**Right ventricle metabolites in control rats and monocrotaline rats given vehicle or the GP130 antagonist SC144**

Monocrotaline is a plant pyrrolizidine alkaloid that injures the lung vasculature in rats. This causes pulmonary hypertension and pressure overload of the right ventricle, leading to hypertrophy and eventually failure. SC144 is a small-molecule antagonist of GP130, the shared signalling receptor subunit of the IL-6 cytokine family. Right ventricular free walls from control, monocrotaline plus vehicle, and monocrotaline plus SC144 male rats were profiled by untargeted LC-MS metabolomics.

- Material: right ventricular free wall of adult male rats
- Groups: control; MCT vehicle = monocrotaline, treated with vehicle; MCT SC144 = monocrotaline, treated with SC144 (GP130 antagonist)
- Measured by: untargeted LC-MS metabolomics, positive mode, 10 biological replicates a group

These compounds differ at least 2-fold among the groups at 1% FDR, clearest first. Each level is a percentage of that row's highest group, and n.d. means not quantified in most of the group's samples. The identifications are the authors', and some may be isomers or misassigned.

- dTMP; control = 13, MCT vehicle = 100, MCT SC144 = 31
- Taurodeoxycholic acid; control = 3, MCT vehicle = 100, MCT SC144 = 4
- Pyruvic acid; control = 13, MCT vehicle = 100, MCT SC144 = 17
- PE 18:2_18:2 (tentative); control = 100, MCT vehicle = 16, MCT SC144 = 34
- S-(1,2-Dicarboxyethyl)glutathione; control = 19, MCT vehicle = 100, MCT SC144 = 24
- Putrescine; control = 21, MCT vehicle = 100, MCT SC144 = 21
- 2-Methylcitric acid or Homocitric acid; control = 25, MCT vehicle = 100, MCT SC144 = 35
- Ascorbic acid; control = 25, MCT vehicle = 100, MCT SC144 = 11
- SM 18:0;O2/22:0 (tentative); control = 20, MCT vehicle = 100, MCT SC144 = 30
- Homoarginine; control = 49, MCT vehicle = 23, MCT SC144 = 100
- UDP-glucuronic acid; control = 25, MCT vehicle = 100, MCT SC144 = 28
- N-Acetyl-1-methylhistidine (tentative); control = 14, MCT vehicle = 100, MCT SC144 = 32
- PE 18:2/20:4 (tentative); control = 100, MCT vehicle = 25, MCT SC144 = 68
- Bilirubin; control = 28, MCT vehicle = 100, MCT SC144 = 28
- N1-Acetylspermidine or N8-Acetylspermidine; control = 32, MCT vehicle = 100, MCT SC144 = 41
- N-Methyl-GABA; control = 100, MCT vehicle = 30, MCT SC144 = 70
- beta-Citrylglutamic acid; control = 26, MCT vehicle = 100, MCT SC144 = 25
- Taurocholic acid; control = 35, MCT vehicle = 100, MCT SC144 = 12
- Erythronic acid (tentative); control = 34, MCT vehicle = 100, MCT SC144 = 35
- PG 18:0/18:1; control = 30, MCT vehicle = 100, MCT SC144 = 35
- N-Acetylaspartylglutamic acid; control = 34, MCT vehicle = 100, MCT SC144 = 26
- N6-Acetyllysine; control = 81, MCT vehicle = 27, MCT SC144 = 100
- PC 18:2/18:2; control = 100, MCT vehicle = 32, MCT SC144 = 50
- 4-Guanidinobutanoic acid; control = 100, MCT vehicle = 26, MCT SC144 = 68
- AICAR; control = 28, MCT vehicle = 100, MCT SC144 = 37
- Formiminoglutamic acid; control = 17, MCT vehicle = 100, MCT SC144 = 56
- LPE 18:2 (tentative); control = 100, MCT vehicle = 33, MCT SC144 = 58
- CMP; control = 38, MCT vehicle = 100, MCT SC144 = 40
- HexCer 18:1;O2/16:0; control = 29, MCT vehicle = 100, MCT SC144 = 37
- Glutathione; control = 40, MCT vehicle = 100, MCT SC144 = 34
- C-Glycosyltryptophan; control = 36, MCT vehicle = 100, MCT SC144 = 50
- Cysteinylglycine; control = 34, MCT vehicle = 100, MCT SC144 = 33
- myo-Inositol; control = 90, MCT vehicle = 40, MCT SC144 = 100
- S-Methylmethionine; control = 100, MCT vehicle = 23, MCT SC144 = 85
- Mannonic acid (tentative); control = 29, MCT vehicle = 100, MCT SC144 = 39
- Cer 18:0;O2/16:0; control = 34, MCT vehicle = 100, MCT SC144 = 35
- N-Acetylphenylalanine; control = 33, MCT vehicle = 100, MCT SC144 = 33
- SM 18:2;O2/24:2 (tentative); control = 37, MCT vehicle = 100, MCT SC144 = 35
- Anserine; control = 100, MCT vehicle = 42, MCT SC144 = 97
- 3-Amino-2-piperidone; control = 34, MCT vehicle = 100, MCT SC144 = 47
- Homostachydrine (tentative); control = 19, MCT vehicle = 100, MCT SC144 = 20
- PC 18:2/18:3 (tentative); control = 100, MCT vehicle = 34, MCT SC144 = 52
- Taurohyodeoxycholic acid; control = 25, MCT vehicle = 100, MCT SC144 = 21
- 5-Methyluridine; control = 23, MCT vehicle = 100, MCT SC144 = 46
- p-Cresol glucuronide (tentative); control = 15, MCT vehicle = 100, MCT SC144 = 28
- 2-Hydroxyisovaleric acid; control = 25, MCT vehicle = 100, MCT SC144 = 37
- 4-Hydroxyglutamic acid; control = 100, MCT vehicle = 47, MCT SC144 = 28
- Acetyl-CoA; control = 57, MCT vehicle = 33, MCT SC144 = 100
- N-Acetyl-beta-alanine; control = 37, MCT vehicle = 100, MCT SC144 = 42
- 3-Hydroxyisobutyric acid; control = 31, MCT vehicle = 100, MCT SC144 = 35
- N6-Carboxymethyllysine; control = 91, MCT vehicle = 45, MCT SC144 = 100
- PG 16:0_18:2; control = 100, MCT vehicle = 38, MCT SC144 = 80
- Cer 35:1;O2 (tentative); control = 36, MCT vehicle = 100, MCT SC144 = 46
- LPC 18:2; control = 100, MCT vehicle = 43, MCT SC144 = 61
- 5-(Galactosylhydroxy)lysine; control = 38, MCT vehicle = 100, MCT SC144 = 36
- LPC 18:3 (tentative); control = 100, MCT vehicle = 46, MCT SC144 = 83
- Carnosine; control = 100, MCT vehicle = 43, MCT SC144 = 91
- Hydroxytrimethyllysine (tentative); control = 80, MCT vehicle = 43, MCT SC144 = 100
- DG 16:1_18:2 (tentative); control = 100, MCT vehicle = 62, MCT SC144 = 32
- Retinol; control = 64, MCT vehicle = 100, MCT SC144 = 39
- Spermidine; control = 33, MCT vehicle = 100, MCT SC144 = 36
- N-Acetyltyrosine; control = 41, MCT vehicle = 100, MCT SC144 = 43
- PE 18:1/18:2 (tentative); control = 100, MCT vehicle = 46, MCT SC144 = 42
- PC 16:1/18:3 (tentative); control = 100, MCT vehicle = 35, MCT SC144 = 41
- Methylsuccinic acid; control = 76, MCT vehicle = 36, MCT SC144 = 100
- 7-Methylguanine; control = 36, MCT vehicle = 100, MCT SC144 = 57
- Arachidonoylcholine; control = 27, MCT vehicle = 60, MCT SC144 = 100
- gamma-Glutamyl-epsilon-lysine; control = 40, MCT vehicle = 100, MCT SC144 = 56
- Sphinganine; control = 42, MCT vehicle = 100, MCT SC144 = 53
- Cer 18:1;O2/16:0; control = 44, MCT vehicle = 100, MCT SC144 = 51
- Indoleacrylic acid; control = 77, MCT vehicle = 23, MCT SC144 = 100
- N-Acetylglucosamine 1-phosphate; control = 38, MCT vehicle = 100, MCT SC144 = 43
- gamma-Glutamylmethionine; control = 39, MCT vehicle = 100, MCT SC144 = 49
- Acisoga; control = 35, MCT vehicle = 100, MCT SC144 = 40
- CDP; control = 39, MCT vehicle = 100, MCT SC144 = 32
- N-Acetylglucosamine or N-Acetylgalactosamine; control = 43, MCT vehicle = 100, MCT SC144 = 56
- Succinylcarnitine; control = 78, MCT vehicle = 44, MCT SC144 = 100
- Ophthalmic acid; control = 42, MCT vehicle = 100, MCT SC144 = 72
- Cholic acid; control = 68, MCT vehicle = 100, MCT SC144 = 29
- SM 18:2;O2/23:1 (tentative); control = 43, MCT vehicle = 100, MCT SC144 = 46
- HexCer 18:1;O2/18:0; control = 45, MCT vehicle = 100, MCT SC144 = 43
- PC P-16:0/18:2 (tentative); control = 100, MCT vehicle = 48, MCT SC144 = 58
- SM 42:3;O2 (tentative); control = 48, MCT vehicle = 100, MCT SC144 = 45
- Glutamine; control = 88, MCT vehicle = 50, MCT SC144 = 100
- MG 18:3; control = 100, MCT vehicle = 43, MCT SC144 = 61
- 2-Hydroxyoctanoic acid; control = 59, MCT vehicle = 26, MCT SC144 = 100
- 2-Hydroxybutyric acid or 2-Hydroxyisobutyric acid; control = 31, MCT vehicle = 100, MCT SC144 = 48
- 3'-Dephospho-acetyl-CoA; control = 63, MCT vehicle = 45, MCT SC144 = 100
- Guanine; control = 50, MCT vehicle = 100, MCT SC144 = 44
- alpha-CEHC sulfate; control = 100, MCT vehicle = 32, MCT SC144 = 61
- N-Acetylneuraminic acid; control = 100, MCT vehicle = 48, MCT SC144 = 89
- DG 16:0_18:3 (tentative); control = 100, MCT vehicle = 35, MCT SC144 = 40
- N1-Methyl-2-pyridone-5-carboxamide; control = 52, MCT vehicle = 100, MCT SC144 = 42
- Lyxonic acid; control = 54, MCT vehicle = 100, MCT SC144 = 44
- CAR 3:0; control = 56, MCT vehicle = 38, MCT SC144 = 100
- Galactonic acid; control = 37, MCT vehicle = 100, MCT SC144 = 42
- 1-Carboxyethylphenylalanine; control = 32, MCT vehicle = 100, MCT SC144 = 42
- DG 18:2_18:3 (tentative); control = 100, MCT vehicle = 38, MCT SC144 = 43
- S-Methylglutathione; control = 53, MCT vehicle = 100, MCT SC144 = 47
- gamma-Glutamylvaline; control = 44, MCT vehicle = 100, MCT SC144 = 51
- Cysteine-glutathione disulfide; control = 92, MCT vehicle = 37, MCT SC144 = 100
- Indolepropionic acid; control = 97, MCT vehicle = 31, MCT SC144 = 100
- Indole-3-carboxaldehyde; control = 40, MCT vehicle = 38, MCT SC144 = 100
- IMP; control = 88, MCT vehicle = 33, MCT SC144 = 100
- Fructosyllysine; control = 100, MCT vehicle = 42, MCT SC144 = 84
- Glutaric acid; control = 35, MCT vehicle = 100, MCT SC144 = 43
- 1-Carboxyethyltyrosine; control = 36, MCT vehicle = 100, MCT SC144 = 39
- N-Acetylglucosamine 6-phosphate; control = 39, MCT vehicle = 100, MCT SC144 = 47
- Linoleic acid; control = 100, MCT vehicle = 43, MCT SC144 = 68
- MG 18:2; control = 100, MCT vehicle = 48, MCT SC144 = 78
- FA 24:6; control = 97, MCT vehicle = 37, MCT SC144 = 100
- Cer 18:2;O2/16:0 (tentative); control = 46, MCT vehicle = 100, MCT SC144 = 45
- gamma-Glutamylphenylalanine; control = 45, MCT vehicle = 100, MCT SC144 = 55
- 1-Carboxyethylvaline; control = 37, MCT vehicle = 100, MCT SC144 = 43
- DG 34:3 (tentative); control = 100, MCT vehicle = 83, MCT SC144 = 42
- 3-Hydroxybutyric acid; control = 44, MCT vehicle = 100, MCT SC144 = 44
- MG 22:6 (tentative); control = 65, MCT vehicle = 43, MCT SC144 = 100
- Thymine; control = 41, MCT vehicle = 100, MCT SC144 = 59
- Aspartic acid; control = 45, MCT vehicle = 100, MCT SC144 = 51
- Histamine; control = 88, MCT vehicle = 46, MCT SC144 = 100
- Palmitoleic acid; control = 100, MCT vehicle = 53, MCT SC144 = 47
- Dihydroxyacetone phosphate; control = 55, MCT vehicle = 46, MCT SC144 = 100
- Uric acid; control = 43, MCT vehicle = 100, MCT SC144 = 55
- Homocitrulline; control = 67, MCT vehicle = 100, MCT SC144 = 43
- Oleic acid or Vaccenic acid; control = 100, MCT vehicle = 45, MCT SC144 = 57
- MG 14:0; control = 100, MCT vehicle = 44, MCT SC144 = 76
- NADH; control = 53, MCT vehicle = 46, MCT SC144 = 100
- MG 18:1; control = 100, MCT vehicle = 49, MCT SC144 = 68
- Phenylacetylglycine; control = 58, MCT vehicle = 100, MCT SC144 = 47

Pyruvate, putrescine, N1/N8-acetylspermidine and AICAR are highest in vehicle-treated monocrotaline ventricles and are lower with SC144. Taurocholic and taurodeoxycholic acids and bilirubin also peak in vehicle-treated animals. These may reflect liver injury from monocrotaline or congestion, not changes in the heart itself.